Quadriceps muscle polar metabolites in dystrophic DBA/2J-mdx mice given daily or weekly prednisone

Mdx mice lack dystrophin and model Duchenne muscular dystrophy, and the DBA/2J background gives a more severe form of the disease. Male mice aged six months received the glucocorticoid prednisone (1 mg/kg i.p.) either once daily or once weekly for four weeks, or vehicle alone. Quadriceps muscle was collected 48 hours after the last injection. Hydrophilic metabolites were extracted in methanol:water and measured by HILIC LC-MS.

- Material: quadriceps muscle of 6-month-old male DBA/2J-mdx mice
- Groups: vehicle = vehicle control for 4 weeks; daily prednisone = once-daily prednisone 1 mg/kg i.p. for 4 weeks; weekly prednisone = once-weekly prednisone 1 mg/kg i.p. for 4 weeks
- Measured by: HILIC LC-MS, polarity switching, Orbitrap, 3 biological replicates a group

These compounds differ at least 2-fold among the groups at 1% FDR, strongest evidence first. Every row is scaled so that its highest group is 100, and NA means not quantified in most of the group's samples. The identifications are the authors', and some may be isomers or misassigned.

Glucose 6-phosphate: vehicle = 100, daily prednisone = 99, weekly prednisone = 8; Fructose 1-phosphate: vehicle = 100, daily prednisone = 85, weekly prednisone = 9; Glucosamine 1-phosphate: vehicle = 98, daily prednisone = 100, weekly prednisone = 11; Fructose 6-phosphate: vehicle = 100, daily prednisone = 86, weekly prednisone = 13; AMP: vehicle = 27, daily prednisone = 17, weekly prednisone = 100; AICAR: vehicle = 100, daily prednisone = 94, weekly prednisone = 11; Spermidine: vehicle = 100, daily prednisone = 12, weekly prednisone = 51; Glycerol 3-phosphate: vehicle = 87, daily prednisone = 100, weekly prednisone = 23; Fructose 1,6-bisphosphate: vehicle = 87, daily prednisone = 100, weekly prednisone = 17; Glucosamine 6-phosphate: vehicle = 100, daily prednisone = 80, weekly prednisone = 17; Glyceraldehyde 3-phosphate: vehicle = 100, daily prednisone = 90, weekly prednisone = 14; Isoleucine: vehicle = 48, daily prednisone = 100, weekly prednisone = 26; NAD+: vehicle = 52, daily prednisone = 23, weekly prednisone = 100; Glutamic acid: vehicle = 73, daily prednisone = 100, weekly prednisone = 34; Leucine: vehicle = 70, daily prednisone = 100, weekly prednisone = 32; Sedoheptulose 7-phosphate: vehicle = 100, daily prednisone = 45, weekly prednisone = 29; Phosphocreatine: vehicle = 63, daily prednisone = 29, weekly prednisone = 100; Uracil: vehicle = 100, daily prednisone = 35, weekly prednisone = 65; Oxaloacetic acid: vehicle = 38, daily prednisone = 26, weekly prednisone = 100; 6-Phosphogluconic acid: vehicle = 100, daily prednisone = 54, weekly prednisone = 35; Citric acid: vehicle = 100, daily prednisone = 41, weekly prednisone = 99; ATP: vehicle = 60, daily prednisone = 39, weekly prednisone = 100.

Glycolytic and related sugar phosphates (glucose 6-phosphate, fructose 6-phosphate, fructose 1,6-bisphosphate, glyceraldehyde 3-phosphate, glucosamine phosphates) are similar in vehicle and daily-treated muscle but far lower with weekly dosing. In the same weekly-dosed muscle, ATP, AMP, NAD+, phosphocreatine and oxaloacetate reach their highest levels. Muscle sugar phosphates and high-energy phosphates shift within minutes after excision, so differences in time to freezing could contribute alongside any drug effect.